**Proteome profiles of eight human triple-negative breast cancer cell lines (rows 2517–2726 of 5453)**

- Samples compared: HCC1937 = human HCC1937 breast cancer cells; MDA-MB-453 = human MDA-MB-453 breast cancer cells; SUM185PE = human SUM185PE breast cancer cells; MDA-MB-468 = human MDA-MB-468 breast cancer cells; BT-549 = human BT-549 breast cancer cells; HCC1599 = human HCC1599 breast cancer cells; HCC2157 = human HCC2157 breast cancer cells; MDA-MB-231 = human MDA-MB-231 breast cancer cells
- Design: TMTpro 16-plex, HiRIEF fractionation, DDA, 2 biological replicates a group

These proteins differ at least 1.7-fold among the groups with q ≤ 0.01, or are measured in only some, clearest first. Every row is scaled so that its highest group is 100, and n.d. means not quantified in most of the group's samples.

Gene name	Description	HCC1937	MDA-MB-453	SUM185PE	MDA-MB-468	BT-549	HCC1599	HCC2157	MDA-MB-231
DHRS4	Dehydrogenase/reductase SDR family member 4	100	83	81	52	44	42	68	62
HMCES	Abasic site processing protein HMCES	100	75	39	68	50	57	49	39
MAP7D2	MAP7 domain-containing protein 2	58	27	31	62	98	100	28	31
PIK3R3	Phosphatidylinositol 3-kinase regulatory subunit gamma	58	67	48	64	52	57	100	36
CRYBG1	Beta/gamma crystallin domain-containing protein 1	53	48	37	100	29	33	51	40
P4HA2	Prolyl 4-hydroxylase subunit alpha-2	78	41	62	49	100	47	78	50
ME2	malic enzyme 2	48	54	58	76	89	92	100	60
UBXN2B	UBX domain-containing protein 2B	63	53	84	59	100	66	54	36
KDM4C	Lysine-specific demethylase 4C	45	48	44	43	61	63	100	40
TMEM126B	Complex I assembly factor TMEM126B, mitochondrial	50	88	43	100	59	49	80	69
IQCD	Dynein regulatory complex protein 10	57	42	85	60	64	100	39	46
OR4K3	olfactory receptor family 4 subfamily K member 3 (gene/pseudogene)	26	100	29	60	66	94	76	56
Mgu	Uroporphyrinogen-III synthase	68	38	36	42	25	100	23	51
SLC36A4	Neutral amino acid uniporter 4	52	49	33	57	85	48	76	100
EFNA5	Ephrin-A5	51	34	42	66	49	100	69	53
PSMG2	Proteasome assembly chaperone 2	47	48	39	100	50	65	65	66
RNF31	E3 ubiquitin-protein ligase RNF31	100	69	97	64	60	45	49	74
TCP11L1	T-complex protein 11-like protein 1	52	40	100	81	56	80	42	58
C11orf52	Uncharacterized protein C11orf52	96	100	91	79	30	74	35	48
SARAF	store-operated calcium entry associated regulatory factor	50	44	85	42	100	47	68	39
GUCY1B1	Guanylate cyclase soluble subunit beta-1	41	100	42	54	43	100	42	41
RHOQ	Rho-related GTP-binding protein RhoQ	43	35	67	54	100	53	58	48
OXSR1	Serine/threonine-protein kinase OSR1	55	42	66	47	80	73	47	100
TMEM222	transmembrane protein 222	44	47	61	46	65	50	100	39
EXTL2	exostosin like glycosyltransferase 2	47	64	67	54	100	41	46	72
FBXL2	F-box and leucine rich repeat protein 2	36	44	51	48	52	56	100	85
ZNF512B	Zinc finger protein 512B	80	76	84	41	50	67	100	49
ZFAND1	AN1-type zinc finger protein 1	55	34	45	37	57	90	100	71
SREBF1	Sterol regulatory element-binding protein 1	71	79	59	48	100	65	53	44
BTG3	Protein BTG3	55	36	36	60	70	100	33	47
EPS8L2	Epidermal growth factor receptor kinase substrate 8-like protein 2	79	100	76	77	37	57	78	90
SCAF11	Protein SCAF11	100	60	56	52	40	53	28	46
EPHX1	Epoxide hydrolase 1	44	50	37	47	28	100	43	43
MMP15	Matrix metalloproteinase-15	70	55	100	53	41	66	77	40
FADS3	fatty acid desaturase 3	51	44	45	63	41	45	52	100
CMC4	Cx9C motif-containing protein 4	100	90	69	71	93	29	39	52
PIGS	GPI-anchor transamidase component PIGS	76	100	76	55	46	39	57	71
TPR	Nucleoprotein TPR	100	69	70	54	36	68	23	53
FASTKD3	FAST kinase domain-containing protein 3, mitochondrial	67	43	40	76	56	58	100	53
PIGN	phosphatidylinositol glycan anchor biosynthesis class N	26	100	73	45	46	66	57	47
TEX30	Testis-expressed protein 30	61	49	38	90	100	76	50	54
MTA1	Metastasis-associated protein MTA1	39	100	54	47	59	58	70	46
PI4K2A	Phosphatidylinositol 4-kinase type 2-alpha	67	45	65	55	92	53	50	100
LTBP1	Latent-transforming growth factor beta-binding protein 1	41	52	43	43	78	100	58	41
OIP5	Protein Mis18-beta	50	76	40	76	52	100	51	58
HLA-E	HLA class I histocompatibility antigen, alpha chain E	85	47	40	69	85	51	54	100
TMEM63C	Osmosensitive cation channel TMEM63C	36	100	67	41	37	44	47	39
FBXO30	F-box only protein 30	44	50	49	52	100	63	33	65
ARHGAP21	Rho GTPase activating protein 21	64	42	53	44	76	50	100	55
TFRC	Transferrin receptor protein 1	62	66	35	54	86	61	100	61
TGIF1	Homeobox protein TGIF1	72	34	48	76	40	100	34	47
TESMIN	Tesmin	78	62	35	67	29	100	41	35
PINX1	PIN2/TERF1-interacting telomerase inhibitor 1	45	38	30	46	100	50	39	50
GOLIM4	Golgi integral membrane protein 4	100	46	44	49	59	47	26	53
DBT	Lipoamide acyltransferase component of branched-chain alpha-keto acid dehydrogenase complex, mitochondrial	90	64	62	56	43	55	100	48
RABL2A	Rab-like protein 2A	52	67	87	74	45	100	55	51
APPL2	DCC-interacting protein 13-beta	56	60	81	60	49	41	42	100
PCGF6	Polycomb group RING finger protein 6	77	40	74	78	60	100	67	72
BCKDK	Branched-chain alpha-ketoacid dehydrogenase kinase	84	65	46	46	74	48	100	48
FAM118A	Protein FAM118A	80	79	61	44	87	100	58	41
FRK	Tyrosine-protein kinase FRK	82	27	64	100	30	50	29	46
SUFU	Suppressor of fused homolog	49	100	83	47	84	59	42	61
DCAF4	DDB1 and CUL4 associated factor 4	37	98	35	62	69	93	100	60
SHTN1	Shootin-1	62	82	100	58	30	54	38	43
TOP2A	DNA topoisomerase 2-alpha	65	44	29	46	39	100	38	72
EEIG2	EEIG family member 2	45	46	38	61	53	62	100	70
ACYP2	Acylphosphatase-2	49	54	46	100	32	71	65	52
TRIP11	Thyroid receptor-interacting protein 11	100	83	62	45	41	43	30	57
PRKACB	cAMP-dependent protein kinase catalytic subunit beta	40	51	38	100	50	41	37	52
TINAGL1	Tubulointerstitial nephritis antigen-like	100	31	35	69	34	35	60	84
PNPLA2	Patatin-like phospholipase domain-containing protein 2	44	60	59	49	49	95	100	52
SCPEP1	Retinoid-inducible serine carboxypeptidase	100	47	32	43	23	43	48	38
B4GALT1	Beta-1,4-galactosyltransferase 1	62	55	47	47	100	40	65	55
NKIRAS1	NF-kappa-B inhibitor-interacting Ras-like protein 1	40	76	100	62	68	54	62	85
FAM3C	Protein FAM3C	79	47	85	56	45	38	41	100
ARHGEF10	Rho guanine nucleotide exchange factor 10	51	47	52	50	100	46	44	77
SHPK	Sedoheptulokinase	63	69	100	46	56	41	90	52
UBLCP1	Ubiquitin-like domain-containing CTD phosphatase 1	74	44	91	82	84	59	61	100
COQ8B	Atypical kinase COQ8B, mitochondrial	52	100	100	91	47	50	67	44
NDST1	Bifunctional heparan sulfate N-deacetylase/N-sulfotransferase 1	39	75	53	61	71	56	100	50
CTDSP2	CTD small phosphatase 2	42	61	53	38	100	45	41	53
BCAP29	B-cell receptor-associated protein 29	41	36	100	80	70	45	34	83
IREB2	Iron-responsive element-binding protein 2	39	53	46	56	51	100	50	37
STIM1	Stromal interaction molecule 1	66	49	55	61	44	65	58	100
TBL1X	F-box-like/WD repeat-containing protein TBL1X	36	69	100	43	50	70	65	80
FAM120C	Constitutive coactivator of PPAR-gamma-like protein 2	44	98	82	74	100	33	66	68
CUX1	Homeobox protein cut-like 1	68	45	100	57	42	90	38	50
MDH2	Malate dehydrogenase, mitochondrial	49	52	61	43	58	62	100	56
ARHGEF28	Rho guanine nucleotide exchange factor 28	46	36	37	60	72	46	39	100
SLC4A2	Anion exchange protein 2	46	100	43	70	75	52	66	43
SYNJ2	Synaptojanin-2	39	40	56	44	85	38	53	100
KIF18A	Kinesin-like protein KIF18A	51	86	42	96	100	64	47	83
RBM39	RNA-binding protein 39	100	83	62	40	28	45	49	36
MYO5B	Unconventional myosin-Vb	37	100	51	59	29	75	55	35
TDP1	Tyrosyl-DNA phosphodiesterase 1	39	100	61	62	52	73	59	75
DNAJC10	DnaJ heat shock protein family (Hsp40) member C10	30	63	100	45	39	30	31	43
EEF1AKMT4	EEF1A lysine methyltransferase 4	43	64	86	62	58	57	100	48
ALKBH2	alkB homolog 2, alpha-ketoglutarate dependent dioxygenase	55	76	51	82	62	100	96	44
SDC4	Syndecan-4	99	34	41	28	58	41	100	46
SLC26A6	solute carrier family 26 member 6	30	72	100	46	47	34	76	33
PSME1	Proteasome activator complex subunit 1	100	52	85	54	51	28	29	62
FBXO4	F-box protein 4	78	100	43	52	54	58	77	39
SDF2	Stromal cell-derived factor 2	100	38	85	46	54	70	44	74
SMARCA2	SWI/SNF-related matrix-associated actin-dependent regulator of chromatin subfamily A member 2	73	100	79	68	36	76	80	57
NDC80	Kinetochore protein NDC80 homolog	100	39	34	72	77	70	38	72
HGFAC	Hepatocyte growth factor activator serine protease	30	26	35	27	88	67	100	30
TSNARE1	t-SNARE domain containing 1	68	50	58	47	40	61	100	49
CIBAR1	CBY1 interacting BAR domain containing 1	80	37	42	40	100	82	45	91
ZNF260	Zinc finger protein 260	43	54	44	49	41	100	44	43
ZNF629	Zinc finger protein 629	100	70	61	45	40	73	47	43
ZBTB41	Zinc finger and BTB domain-containing protein 41	53	100	54	56	42	70	74	43
PTS	6-pyruvoyl tetrahydrobiopterin synthase	88	42	55	100	54	49	95	79
MLLT1	Protein ENL	52	54	40	56	53	59	100	49
MECOM	MDS1 and EVI1 complex locus	97	53	52	43	53	50	43	100
FLNA	filamin A	43	44	31	68	100	40	38	50
DAPP1	dual adaptor of phosphotyrosine and 3-phosphoinositides 1	100	37	69	88	48	46	42	51
NFKBIA	NFKB inhibitor alpha	100	66	46	39	50	54	47	47
OXSM	3-oxoacyl-[acyl-carrier-protein] synthase, mitochondrial	51	72	80	44	52	83	100	45
OGA	Protein O-GlcNAcase	40	52	78	51	100	44	53	71
APBA1	Amyloid-beta A4 precursor protein-binding family A member 1	67	46	82	63	44	44	100	53
DBN1	Drebrin	42	41	68	48	94	100	66	46
TFDP2	transcription factor Dp-2	56	44	89	57	59	100	80	54
UBE2W	ubiquitin conjugating enzyme E2 W	52	52	67	36	68	100	90	44
PARP1	Poly [ADP-ribose] polymerase 1	53	99	40	51	61	90	100	48
ITGAV	Integrin alpha-V	98	50	100	96	98	48	43	70
GFUS	GDP-L-fucose synthase	74	100	92	46	50	53	68	53
ACOT9	Acyl-coenzyme A thioesterase 9, mitochondrial	44	40	42	51	69	43	61	100
TERF1	Telomeric repeat-binding factor 1	57	93	57	48	95	100	70	47
SAC3D1	SAC3 domain containing 1	94	34	40	100	73	69	56	55
PPIP5K1	diphosphoinositol pentakisphosphate kinase 1	60	100	93	45	33	59	59	49
DEPDC1B	DEP domain-containing protein 1B	48	49	39	52	100	51	47	59
SH3YL1	SH3 domain-containing YSC84-like protein 1	44	96	100	68	42	57	64	47
KIF14	Kinesin-like protein KIF14	51	44	34	70	100	56	46	70
CD320	CD320 antigen	43	42	37	35	100	32	52	37
TRIM26	Tripartite motif-containing protein 26	82	83	49	100	75	47	58	87
MARCKS	Myristoylated alanine-rich C-kinase substrate	68	36	93	100	84	37	31	51
EMD	Emerin	53	100	68	82	90	40	43	55
YBX3	Y-box-binding protein 3	100	34	65	78	95	50	44	67
BOD1L1	Biorientation of chromosomes in cell division protein 1-like 1	64	72	100	62	44	78	32	69
TSPYL1	Testis-specific Y-encoded-like protein 1	100	73	57	60	88	50	44	48
CD81	CD81 molecule	36	37	72	38	59	38	100	73
DDX21	Nucleolar RNA helicase 2	36	41	49	67	62	74	100	55
EIF4EBP1	Eukaryotic translation initiation factor 4E-binding protein 1	54	51	63	42	100	53	42	48
TBCE	Tubulin-specific chaperone E	68	81	44	59	59	100	74	60
BMP2K	BMP-2-inducible protein kinase	80	74	89	37	97	52	41	100
UBR7	Putative E3 ubiquitin-protein ligase UBR7	61	100	79	47	63	52	54	69
HJURP	Holliday junction recognition protein	69	53	43	100	74	66	60	59
LTO1	Protein LTO1 homolog	87	43	35	100	56	69	39	69
PRKAG2	protein kinase AMP-activated non-catalytic subunit gamma 2	45	42	49	52	64	45	50	100
GSTCD	Glutathione S-transferase C-terminal domain-containing protein	34	100	34	28	44	36	35	37
POLI	DNA polymerase iota	38	100	61	55	61	69	51	51
MPND	MPN domain containing	85	94	84	72	38	64	100	55
PARP2	poly(ADP-ribose) polymerase 2	52	83	39	100	54	60	62	60
RAB11FIP2	Rab11 family-interacting protein 2	52	42	77	51	43	44	43	100
KIF16B	Kinesin-like protein KIF16B	43	44	100	62	36	47	44	41
DCTD	Deoxycytidylate deaminase	100	39	45	36	46	40	49	73
TIMM23	Mitochondrial import inner membrane translocase subunit Tim23	63	90	70	39	67	82	100	75
SPATA20	spermatogenesis associated 20	74	100	53	45	36	65	45	80
TPK1	thiamin pyrophosphokinase 1	55	88	89	100	52	37	50	94
REX1BD	Required for excision 1-B domain-containing protein	71	74	41	100	56	63	45	64
PRIM2	DNA primase large subunit	73	73	39	100	94	72	88	85
RACGAP1	Rac GTPase-activating protein 1	85	69	42	59	80	100	57	60
ARPIN-AP3S2	ARPIN-AP3S2 readthrough	100	39	61	81	45	86	86	61
DENND2B	DENN domain containing 2B	88	38	46	100	70	89	74	89
TRIM5	Tripartite motif-containing protein 5	79	35	46	97	55	33	49	100
UBE2J2	ubiquitin conjugating enzyme E2 J2	58	83	39	100	84	81	68	86
AKAP1	A-kinase anchor protein 1, mitochondrial	56	37	38	48	48	100	74	56
SUMF1	Formylglycine-generating enzyme	94	41	73	50	88	43	100	63
FARP1	FERM, ARHGEF and pleckstrin domain-containing protein 1	47	30	72	45	59	100	42	38
RBPJ	Recombining binding protein suppressor of hairless	38	49	52	57	67	81	66	100
VCL	Vinculin	57	48	52	74	93	59	100	92
FDX1	Adrenodoxin, mitochondrial	99	42	38	100	63	43	58	71
RASA1	Ras GTPase-activating protein 1	36	37	51	38	69	40	44	100
TJP2	Tight junction protein 2	100	49	63	67	63	48	37	72
SFXN2	Sideroflexin-2	43	61	83	42	40	60	100	66
KIFBP	KIF-binding protein	38	55	100	54	70	58	53	71
VEZF1	vascular endothelial zinc finger 1	50	55	68	49	36	100	55	64
RAD51D	DNA repair protein RAD51 homolog 4	89	87	47	46	58	100	90	97
GAS2L3	growth arrest specific 2 like 3	66	55	34	56	100	75	62	77
NIPSNAP1	Protein NipSnap homolog 1	64	86	100	69	48	72	97	46
VRK3	Serine/threonine-protein kinase VRK3	43	100	44	41	37	57	40	41
FKBP9	Peptidyl-prolyl cis-trans isomerase FKBP9	100	45	62	69	94	52	68	74
OVOL2	Transcription factor Ovo-like 2	79	100	83	68	38	79	78	50
B4GALNT1	Beta-1,4 N-acetylgalactosaminyltransferase 1	56	35	47	45	100	61	79	49
RNF114	E3 ubiquitin-protein ligase RNF114	72	41	51	70	31	59	100	41
EPB41	erythrocyte membrane protein band 4.1	56	83	86	66	30	100	91	40
CREB3	Cyclic AMP-responsive element-binding protein 3	67	50	54	60	71	45	100	59
DST	dystonin	49	34	33	39	60	41	27	100
MINDY2	MINDY lysine 48 deubiquitinase 2	86	100	77	51	44	62	51	55
KEAP1	Kelch-like ECH-associated protein 1	48	52	35	79	100	48	98	59
PXDN	Peroxidasin homolog	66	41	81	55	100	78	46	62
SWAP70	Switch-associated protein 70	61	63	100	55	37	65	28	83
LYSMD3	LysM and putative peptidoglycan-binding domain-containing protein 3	47	100	89	52	91	48	68	77
MNX1	Motor neuron and pancreas homeobox protein 1	53	100	80	53	34	81	54	35
PRNP	Major prion protein	100	41	30	52	92	36	54	82
YRDC	Threonylcarbamoyl-AMP synthase	42	44	63	100	83	45	69	75
GTF3A	Transcription factor IIIA	48	100	60	46	67	52	93	60
UHRF1	E3 ubiquitin-protein ligase UHRF1	47	100	43	52	65	59	80	62
ERGIC3	Endoplasmic reticulum-Golgi intermediate compartment protein 3	58	65	100	49	57	45	53	56
GLS	Glutaminase kidney isoform, mitochondrial	64	43	46	42	43	75	100	49
IDNK	Probable gluconokinase	100	32	39	41	35	44	32	52
NUSAP1	Nucleolar and spindle-associated protein 1	100	77	33	62	61	91	45	51
ITGB3	Integrin beta-3	48	38	47	49	59	47	49	100
ANKMY2	Ankyrin repeat and MYND domain-containing protein 2	70	80	97	100	75	44	47	71
RDH11	Retinol dehydrogenase 11	44	100	79	47	72	34	55	58
TNS3	Tensin-3	59	45	100	63	92	37	44	72
FAM3A	Protein FAM3A	58	91	58	100	90	46	82	67
WWC1	Protein KIBRA	59	50	66	72	44	81	51	100
FASTKD5	FAST kinase domain-containing protein 5, mitochondrial	36	37	55	45	48	36	100	40
VPS35L	VPS35 endosomal protein-sorting factor-like	57	82	36	36	83	69	50	100